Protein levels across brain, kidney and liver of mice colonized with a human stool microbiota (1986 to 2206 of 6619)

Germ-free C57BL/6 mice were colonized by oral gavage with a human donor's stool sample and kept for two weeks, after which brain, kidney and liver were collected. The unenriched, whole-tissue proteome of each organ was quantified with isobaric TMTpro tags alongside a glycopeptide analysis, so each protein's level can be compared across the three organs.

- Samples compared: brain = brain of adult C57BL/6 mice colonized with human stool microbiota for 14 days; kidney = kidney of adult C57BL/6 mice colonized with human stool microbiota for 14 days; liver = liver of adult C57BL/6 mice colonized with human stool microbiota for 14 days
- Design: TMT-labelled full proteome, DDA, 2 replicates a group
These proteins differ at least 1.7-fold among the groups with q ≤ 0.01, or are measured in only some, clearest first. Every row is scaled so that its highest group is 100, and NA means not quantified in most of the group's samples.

| gene name | protein id | name | brain | kidney | liver |
| --- | --- | --- | --- | --- | --- |
| Marcksl1 | P28667 | MARCKS-related protein | 100 | 26 | 29 |
| Nudt3 | Q9JI46 | Diphosphoinositol polyphosphate phosphohydrolase 1 | 100 | 26 | 29 |
| Adgrb2 | Q8CGM1 | Adhesion G protein-coupled receptor B2 | 100 | 26 | 29 |
| Ahsg | P29699 | Alpha-2-HS-glycoprotein | 26 | 95 | 100 |
| Lxn | P70202 | Latexin | 100 | 25 | 30 |
| Rdh11 | Q9QYF1 | Retinol dehydrogenase 11 | 28 | 26 | 100 |
| Aqp7 | O54794 | Aquaporin-7 | 26 | 100 | 45 |
| Mapk8ip1 | Q9WVI9 | C-Jun-amino-terminal kinase-interacting protein 1 | 100 | 25 | 24 |
| Serpina1b | P22599 | Alpha-1-antitrypsin 1-2 | 21 | 100 | 87 |
| Jakmip1 | Q8BVL9 | Janus kinase and microtubule-interacting protein 1 | 100 | 26 | 27 |
| Kcnn3 | P58391 | Small conductance calcium-activated potassium channel protein 3 | 100 | 32 | 25 |
| Atp6v1h | Q8BVE3 | V-type proton ATPase subunit H | 100 | 100 | 26 |
| Acss3 | Q14DH7 | Acyl-CoA synthetase short-chain family member 3, mitochondrial | 26 | 76 | 100 |
| Jpt1 | P97825 | Jupiter microtubule associated homolog 1 | 100 | 27 | 26 |
| Fgb | Q8K0E8 | Fibrinogen beta chain | 26 | 91 | 100 |
| Lama5 | Q61001 | Laminin subunit alpha-5 | 27 | 100 | 26 |
| Retnla | Q9EP95 | Resistin-like alpha | 26 | 100 | 41 |
| Ehd2 | Q8BH64 | EH domain-containing protein 2 | 26 | 100 | 34 |
| Ddhd1 | Q80YA3 | Phospholipase DDHD1 | 100 | 26 | 28 |
| Xpnpep2 | B1AVD1 | Xaa-Pro aminopeptidase 2 | 26 | 100 | 28 |
| Slc14a2 | Q8R4T9 | Urea transporter 2 | 26 | 100 | 57 |
| Sec63 | Q8VHE0 | Translocation protein SEC63 homolog | 26 | 43 | 100 |
| Akr1b1 | P45376 | Aldo-keto reductase family 1 member B1 | 35 | 100 | 26 |
| Gpc3 | Q8CFZ4 | Glypican-3 | 89 | 100 | 26 |
| Gsta1 | P13745 | Glutathione S-transferase A1 | 22 | 89 | 100 |
| Blvrb | Q923D2 | Flavin reductase (NADPH) | 25 | 49 | 100 |
| Rasgrf2 | P70392 | Ras-specific guanine nucleotide-releasing factor 2 | 100 | 26 | 32 |
| Atp6v1e1 | P50518 | V-type proton ATPase subunit E 1 | 100 | 72 | 27 |
| Rufy3 | Q9D394 | Protein RUFY3 | 100 | 35 | 25 |
| D430041D05Rik | A0A2R8VKG2 | RIKEN cDNA D430041D05 gene | 100 | 27 | 38 |
| Mccc2 | Q3ULD5 | Methylcrotonoyl-CoA carboxylase beta chain, mitochondrial | 27 | 100 | 73 |
| Scg5 | P12961 | Neuroendocrine protein 7B2 | 100 | 76 | 26 |
| Snd1 | Q78PY7 | Staphylococcal nuclease domain-containing protein 1 | 27 | 35 | 100 |
| Lrrc4b | P0C192 | Leucine-rich repeat-containing protein 4B | 100 | 27 | 39 |
| Fetub | Q9QXC1 | Fetuin-B | 26 | 89 | 100 |
| Tmem278 | Q3TYP4 | Transmembrane protein 278 | 100 | 22 | 60 |
| Itih4 | A6X935 | Inter alpha-trypsin inhibitor, heavy chain 4 | 24 | 100 | 91 |
| Adcy3 | Q8VHH7 | Adenylate cyclase type 3 | 100 | 26 | 34 |
| Pcdh7 | A0A0A6YY83 | Protocadherin 7 | 100 | 26 | 34 |
| Slc7a9 | Q9QXA6 | b(0,+)-type amino acid transporter 1 | 24 | 100 | 39 |
| Ap2m1 | P84091 | AP-2 complex subunit mu | 100 | 30 | 27 |
| Glo1 | Q9CPU0 | Lactoylglutathione lyase | 31 | 26 | 100 |
| Myef2 | Q8C854 | Myelin expression factor 2 | 100 | 35 | 27 |
| Lrpap1 | P55302 | Alpha-2-macroglobulin receptor-associated protein | 27 | 100 | 30 |
| Clpx | Q9JHS4 | ATP-dependent clpX-like chaperone, mitochondrial | 27 | 90 | 100 |
| Irf6 | P97431 | Interferon regulatory factor 6 | 26 | 35 | 100 |
| Irgm1 | Q60766 | Immunity-related GTPase family M protein 1 | 25 | 73 | 100 |
| Adh5 | P28474 | Alcohol dehydrogenase class-3 | 25 | 39 | 100 |
| Slc25a36 | Q922G0 | Solute carrier family 25 member 36 | 55 | 100 | 27 |
| Kcna4 | Q61423 | Potassium voltage-gated channel subfamily A member 4 | 100 | 27 | 35 |
| Acot9 | Q9R0X4 | Acyl-coenzyme A thioesterase 9, mitochondrial | 48 | 100 | 27 |
| Scn1b | P97952 | Sodium channel regulatory subunit beta-1 | 100 | 22 | 26 |
| Slitrk5 | Q810B7 | SLIT and NTRK-like protein 5 | 100 | 27 | 30 |
| Psat1 | Q99K85 | Phosphoserine aminotransferase | 100 | 27 | 22 |
| P06344 | P06344 | H-2 class II histocompatibility antigen, A-U beta chain | 26 | 100 | 69 |
| Cyba | Q61462 | Cytochrome b-245 light chain | 23 | 100 | 64 |
| Panx2 | Q6IMP4 | Pannexin-2 | 100 | 26 | 31 |
| Rarres2 | Q9DD06 | Retinoic acid receptor responder protein 2 | 22 | 67 | 100 |
| Ark2n | Q8BH50 | Protein ARK2N | 100 | 35 | 24 |
| Itgb1bp1 | O35671 | Integrin beta-1-binding protein 1 | 64 | 27 | 100 |
| Cbln1 | Q9R171 | Cerebellin-1 | 100 | 27 | 38 |
| Itih2 | Q61703 | Inter-alpha-trypsin inhibitor heavy chain H2 | 26 | 73 | 100 |
| Pdp2 | Q504M2 | [Pyruvate dehydrogenase [acetyl-transferring]]-phosphatase 2, mitochondrial | 27 | 100 | 67 |
| Lrrc19 | Q8BZT5 | Leucine-rich repeat-containing protein 19 | 28 | 100 | 27 |
| Cav1 | P49817 | Caveolin-1 | 35 | 100 | 26 |
| Ppp1cc | P63087 | Serine/threonine-protein phosphatase PP1-gamma catalytic subunit | 100 | 44 | 27 |
| Celf2 | Q9Z0H4 | CUGBP Elav-like family member 2 | 100 | 27 | 32 |
| Prodh | Q9WU79 | Proline dehydrogenase 1, mitochondrial | 27 | 71 | 100 |
| Slc6a6 | O35316 | Sodium- and chloride-dependent taurine transporter | 56 | 100 | 26 |
| Spcs3 | Q6ZWQ7 | Signal peptidase complex subunit 3 | 27 | 50 | 100 |
| Dpy19l1 | A6X919 | Protein C-mannosyl-transferase DPY19L1 | 69 | 27 | 100 |
| Q91Z58 | Q91Z58 | Uncharacterized protein C6orf132 homolog | 27 | 60 | 100 |
| Shpk | Q9D5J6 | Sedoheptulokinase | 19 | 37 | 100 |
| Lonrf2 | F6ZE64 | LON peptidase N-terminal domain and ring finger 2 | 100 | 24 | 28 |
| Ywhae | P62259 | 14-3-3 protein epsilon | 100 | 34 | 27 |
| Sec24a | Q3U2P1 | Protein transport protein Sec24A | 27 | 42 | 100 |
| Dxo | O70348 | Decapping and exoribonuclease protein | 27 | 66 | 100 |
| Carmil3 | Q3UFQ8 | Capping protein, Arp2/3 and myosin-I linker protein 3 | 100 | 24 | 32 |
| Kcnb2 | A6H8H5 | Potassium voltage-gated channel subfamily B member 2 | 100 | 27 | 33 |
| Zc3hav1 | Q3UPF5 | Zinc finger CCCH-type antiviral protein 1 | 27 | 43 | 100 |
| Shank3 | Q4ACU6 | SH3 and multiple ankyrin repeat domains protein 3 | 100 | 31 | 26 |
| Clta | O08585 | Clathrin light chain A | 100 | 42 | 27 |
| Nudt6 | Q8CH40 | Nucleoside diphosphate-linked moiety X motif 6 | 27 | 100 | 73 |
| Inpp1 | P49442 | Inositol polyphosphate 1-phosphatase | 100 | 27 | 43 |
| Cacna1b | O55017 | Voltage-dependent N-type calcium channel subunit alpha-1B | 100 | 25 | 33 |
| Cyb5a | P56395 | Cytochrome b5 | 25 | 67 | 100 |
| Parp9 | Q8CAS9 | Protein mono-ADP-ribosyltransferase PARP9 | 26 | 28 | 100 |
| Lhfpl3 | Q9CTN8 | LHFPL tetraspan subfamily member 3 protein | 100 | 45 | 27 |
| Tuba8 | Q9JJZ2 | Tubulin alpha-8 chain | 100 | 27 | 29 |
| Pdia2 | D3Z6P0 | Protein disulfide-isomerase A2 | 13 | 16 | 100 |
| Lamb3 | Q61087 | Laminin subunit beta-3 | 26 | 55 | 100 |
| Thy1 | P01831 | Thy-1 membrane glycoprotein | 100 | 27 | 37 |
| Arfgef3 | Q3UGY8 | Brefeldin A-inhibited guanine nucleotide-exchange protein 3 | 100 | 26 | 25 |
| Trio | Q0KL02 | Triple functional domain protein | 100 | 27 | 27 |
| Cltrn | Q9ESG4 | Collectrin | 27 | 100 | 36 |
| Rasgrf1 | P27671 | Ras-specific guanine nucleotide-releasing factor 1 | 100 | 26 | 31 |
| Iqsec2 | Q5DU25 | IQ motif and SEC7 domain-containing protein 2 | 100 | 26 | 25 |
| Ipcef1 | Q5DU31 | Interactor protein for cytohesin exchange factors 1 | 100 | 26 | 27 |
| Lcat | P16301 | Phosphatidylcholine-sterol acyltransferase | 27 | 44 | 100 |
| Zfat | Q7TS63 | Zinc finger protein ZFAT | 100 | 27 | 25 |
| Lrrc66 | Q8K0B3 | Leucine-rich repeat-containing protein 66 | 27 | 100 | 30 |
| Tbr1 | Q64336 | T-box brain protein 1 | 100 | 27 | 32 |
| Cybb | Q61093 | NADPH oxidase 2 | 27 | 61 | 100 |
| Vwa8 | Q8CC88 | von Willebrand factor A domain-containing protein 8 | 27 | 100 | 63 |
| Lmln | Q8BMN4 | Leishmanolysin-like peptidase | 100 | 27 | 26 |
| Selenbp1 | P17563 | Methanethiol oxidase | 21 | 100 | 85 |
| Prdx4 | O08807 | Peroxiredoxin-4 | 27 | 27 | 100 |
| Porcn | Q9JJJ7 | Protein-serine O-palmitoleoyltransferase porcupine | 100 | 27 | 31 |
| Hadhb | Q99JY0 | Trifunctional enzyme subunit beta, mitochondrial | 27 | 61 | 100 |
| Kiaa1549 | Q68FD9 | UPF0606 protein KIAA1549 | 100 | 22 | 23 |
| Ak4 | Q9WUR9 | Adenylate kinase 4, mitochondrial | 27 | 100 | 33 |
| Efr3b | Q6ZQ18 | Protein EFR3 homolog B | 100 | 26 | 29 |
| Stxbp5 | Q8K400 | Syntaxin-binding protein 5 | 100 | 29 | 27 |
| Trpv2 | Q9WTR1 | Transient receptor potential cation channel subfamily V member 2 | 100 | 27 | 30 |
| Ube2l6 | Q9QZU9 | Ubiquitin/ISG15-conjugating enzyme E2 L6 | 27 | 49 | 100 |
| Slc25a45 | Q8CFJ7 | Solute carrier family 25 member 45 | 27 | 100 | 92 |
| Nlrc4 | Q3UP24 | NLR family CARD domain-containing protein 4 | 26 | 100 | 40 |
| Rhod | P97348 | Rho-related GTP-binding protein RhoD | 24 | 64 | 100 |
| Ifi204 | P0DOV2 | Interferon-activable protein 204 | 27 | 77 | 100 |
| Fcgrt | Q61559 | IgG receptor FcRn large subunit p51 | 26 | 68 | 100 |
| Exosc5 | Q9CRA8 | Exosome complex component RRP46 | 24 | 28 | 100 |
| Tmsb15b1 | A2AF33 | Thymosin beta | 100 | 32 | 26 |
| Psmb10 | O35955 | Proteasome subunit beta type-10 | 27 | 57 | 100 |
| Fbll1 | Q80WS3 | RNA 2'-O-methyltransferase FBLL1 | 100 | 26 | 19 |
| Slitrk4 | Q810B8 | SLIT and NTRK-like protein 4 | 100 | 25 | 25 |
| Pcdhgb1 | Q91XX8 | Protocadherin gamma B1 | 100 | 27 | 31 |
| Myh10 | Q61879 | Myosin-10 | 100 | 53 | 27 |
| Gldc | Q91W43 | Glycine dehydrogenase (decarboxylating), mitochondrial | 27 | 39 | 100 |
| Aoah | O35298 | Acyloxyacyl hydrolase | 25 | 100 | 38 |
| Epha4 | Q03137 | Ephrin type-A receptor 4 | 100 | 27 | 37 |
| Map2k1 | P31938 | Dual specificity mitogen-activated protein kinase kinase 1 | 100 | 27 | 32 |
| Stmn2 | P55821 | Stathmin-2 | 100 | 26 | 26 |
| Kalrn | A2CG49 | Kalirin | 100 | 27 | 29 |
| Ppm1h | Q3UYC0 | Protein phosphatase 1H | 100 | 42 | 26 |
| Olig2 | Q9EQW6 | Oligodendrocyte transcription factor 2 | 100 | 27 | 23 |
| Casp7 | P97864 | Caspase-7 | 27 | 43 | 100 |
| Olfm2 | Q8BM13 | Noelin-2 | 100 | 31 | 24 |
| Rock2 | P70336 | Rho-associated protein kinase 2 | 100 | 32 | 27 |
| Setx | A2AKX3 | Probable helicase senataxin | 24 | 25 | 100 |
| Mef2c | Q8CFN5 | Myocyte-specific enhancer factor 2C | 100 | 30 | 27 |
| Agap1 | Q8BXK8 | Arf-GAP with GTPase, ANK repeat and PH domain-containing protein 1 | 100 | 44 | 27 |
| Ddi2 | A2ADY9 | Protein DDI1 homolog 2 | 27 | 32 | 100 |
| Nbea | Q9EPN1 | Neurobeachin | 100 | 34 | 27 |
| Emilin1 | Q99K41 | EMILIN-1 | 27 | 100 | 61 |
| Rpn2 | Q9DBG6 | Dolichyl-diphosphooligosaccharide--protein glycosyltransferase subunit 2 | 27 | 53 | 100 |
| Frmd5 | Q6P5H6 | FERM domain-containing protein 5 | 100 | 24 | 23 |
| Tyro3 | P55144 | Tyrosine-protein kinase receptor TYRO3 | 100 | 27 | 33 |
| Cdk6 | Q64261 | Cyclin-dependent kinase 6 | 27 | 88 | 100 |
| Coro2a | Q8C0P5 | Coronin-2A | 100 | 33 | 27 |
| Kctd8 | Q50H33 | BTB/POZ domain-containing protein KCTD8 | 100 | 27 | 30 |
| Idh3a | Q9D6R2 | Isocitrate dehydrogenase [NAD] subunit alpha, mitochondrial | 100 | 70 | 27 |
| Akr1b7 | P21300 | Aldo-keto reductase family 1 member B7 | 27 | 100 | 89 |
| Taf3 | Q5HZG4 | Transcription initiation factor TFIID subunit 3 | 25 | 87 | 100 |
| Myrip | Q8K3I4 | Rab effector MyRIP | 100 | 27 | 33 |
| Lrat | Q9JI60 | Lecithin retinol acyltransferase | 25 | 25 | 100 |
| H2-T23 | P06339 | H-2 class I histocompatibility antigen, D-37 alpha chain | 27 | 39 | 100 |
| Itm2a | Q61500 | Integral membrane protein 2A | 100 | 26 | 41 |
| Osbpl3 | Q9DBS9 | Oxysterol-binding protein-related protein 3 | 37 | 100 | 27 |
| Gamt | O35969 | Guanidinoacetate N-methyltransferase | 25 | 30 | 100 |
| Map9 | Q3TRR0 | Microtubule-associated protein 9 | 100 | 27 | 29 |
| Ethe1 | Q9DCM0 | Persulfide dioxygenase ETHE1, mitochondrial | 27 | 100 | 69 |
| Egf | P01132 | Pro-epidermal growth factor | 39 | 100 | 27 |
| Rlbp1 | Q9Z275 | Retinaldehyde-binding protein 1 | 100 | 25 | 25 |
| Slc29a3 | Q99P65 | Equilibrative nucleoside transporter 3 | 29 | 100 | 27 |
| Prkaca | P05132 | cAMP-dependent protein kinase catalytic subunit alpha | 100 | 27 | 32 |
| Mgmt | P26187 | Methylated-DNA--protein-cysteine methyltransferase | 23 | 47 | 100 |
| Trabd | Q99JY4 | TraB domain-containing protein | 27 | 65 | 100 |
| Cdk16 | Q04735 | Cyclin-dependent kinase 16 | 100 | 38 | 27 |
| Tbc1d24 | Q3UUG6 | TBC1 domain family member 24 | 100 | 28 | 32 |
| Ppfia4 | B8QI36 | Liprin-alpha 4 | 100 | 27 | 33 |
| Gabra4 | Q9D6F4 | Gamma-aminobutyric acid receptor subunit alpha-4 | 100 | 27 | 29 |
| Snx9 | Q91VH2 | Sorting nexin-9 | 27 | 100 | 61 |
| Sult5a1 | Q91X36 | Sulfotransferase | 23 | 21 | 100 |
| Prkaa1 | Q5EG47 | 5'-AMP-activated protein kinase catalytic subunit alpha-1 | 27 | 38 | 100 |
| Rab33a | P97950 | Ras-related protein Rab-33A | 100 | 29 | 27 |
| Nlgn4l | B0F2B4 | Neuroligin 4-like | 100 | 26 | 29 |
| Pitpnc1 | Q8K4R4 | Cytoplasmic phosphatidylinositol transfer protein 1 | 100 | 31 | 28 |
| Xkr4 | Q5GH67 | XK-related protein 4 | 100 | 24 | 34 |
| Rragb | Q6NTA4 | Ras-related GTP-binding protein B | 100 | 26 | 37 |
| Baiap3 | Q80TT2 | BAI1-associated protein 3 | 100 | 27 | 31 |
| Msi1 | Q61474 | RNA-binding protein Musashi homolog 1 | 100 | 26 | 29 |
| Cacng2 | O88602 | Voltage-dependent calcium channel gamma-2 subunit | 100 | 24 | 27 |
| Mink1 | Q9JM52 | Misshapen-like kinase 1 | 100 | 28 | 28 |
| Gpr62 | Q80UC6 | G-protein coupled receptor 62 | 100 | 27 | 33 |
| Wls | Q6DID7 | Protein wntless homolog | 52 | 100 | 28 |
| Drd1 | Q61616 | D(1A) dopamine receptor | 100 | 27 | 27 |
| Anxa2 | P07356 | Annexin A2 | 28 | 100 | 41 |
| S100a6 | P14069 | Protein S100-A6 | 29 | 100 | 28 |
| Fads2 | Q9Z0R9 | Acyl-CoA 6-desaturase | 35 | 28 | 100 |
| St14 | P56677 | Suppressor of tumorigenicity 14 protein homolog | 27 | 100 | 37 |
| Ppp1r9a | H3BJD6 | Protein phosphatase 1, regulatory subunit 9A | 100 | 28 | 23 |
| Mark4 | Q8CIP4 | MAP/microtubule affinity-regulating kinase 4 | 100 | 26 | 28 |
| Lcp1 | Q61233 | Plastin-2 | 27 | 46 | 100 |
| Gpcpd1 | Q8C0L9 | Glycerophosphocholine phosphodiesterase GPCPD1 | 62 | 28 | 100 |
| Tmem38a | Q3TMP8 | Trimeric intracellular cation channel type A | 100 | 25 | 25 |
| Gsdmc3 | Q8CB12 | Gasdermin-C3 | 28 | 100 | 44 |
| Itga5 | P11688 | Integrin alpha-5 | 28 | 36 | 100 |
| Nwd2 | Q6P5U7 | NACHT and WD repeat domain-containing protein 2 | 100 | 27 | 26 |
| Sdhc | Q9CZB0 | Succinate dehydrogenase cytochrome b560 subunit, mitochondrial | 26 | 61 | 100 |
| St3gal1 | P54751 | CMP-N-acetylneuraminate-beta-galactosamide-alpha-2,3-sialyltransferase 1 | 35 | 28 | 100 |
| Akirin2 | B1AXD8 | Akirin-2 | 26 | 70 | 100 |
| Glyctk | Q8QZY2 | Glycerate kinase | 28 | 80 | 100 |
| Nol4 | P60954 | Nucleolar protein 4 | 100 | 28 | 35 |
| Sacs | Q9JLC8 | Sacsin | 100 | 27 | 34 |
| Nt5m | Q8VCE6 | 5'(3')-deoxyribonucleotidase, mitochondrial | 100 | 29 | 27 |
| C1rl | Q3UZ09 | Complement C1r subcomponent-like protein | 28 | 43 | 100 |
| Pafah1b3 | Q61205 | Platelet-activating factor acetylhydrolase IB subunit alpha1 | 100 | 58 | 27 |
| Elmo2 | Q8BHL5 | Engulfment and cell motility protein 2 | 100 | 35 | 28 |
| Neb | A0A571BF58 | Nebulin | 100 | 37 | 21 |
| Hsd3b7 | Q9EQC1 | 3 beta-hydroxysteroid dehydrogenase type 7 | 43 | 28 | 100 |
| Strip2 | Q8C9H6 | Striatin-interacting proteins 2 | 100 | 27 | 27 |
| Ggt7 | Q99JP7 | Glutathione hydrolase 7 | 100 | 20 | 27 |
| Erc2 | Q6PH08 | ERC protein 2 | 100 | 20 | 24 |
| Nrxn2 | E9Q7X7 | Neurexin-2 | 100 | 27 | 27 |
| Pcca | Q91ZA3 | Propionyl-CoA carboxylase alpha chain, mitochondrial | 28 | 100 | 74 |
| Specc1 | Q5SXY1 | Cytospin-B | 100 | 43 | 27 |
| Ubxn6 | Q99PL6 | UBX domain-containing protein 6 | 100 | 30 | 28 |
| Rnf220 | Q6PDX6 | E3 ubiquitin-protein ligase Rnf220 | 100 | 33 | 28 |
| C1ql3 | Q9ESN4 | Complement C1q-like protein 3 | 100 | 28 | 28 |
| Rpl9 | P51410 | Large ribosomal subunit protein uL6 | 27 | 43 | 100 |
| Serpinb1b | Q8VHP7 | Leukocyte elastase inhibitor B | 100 | 22 | 26 |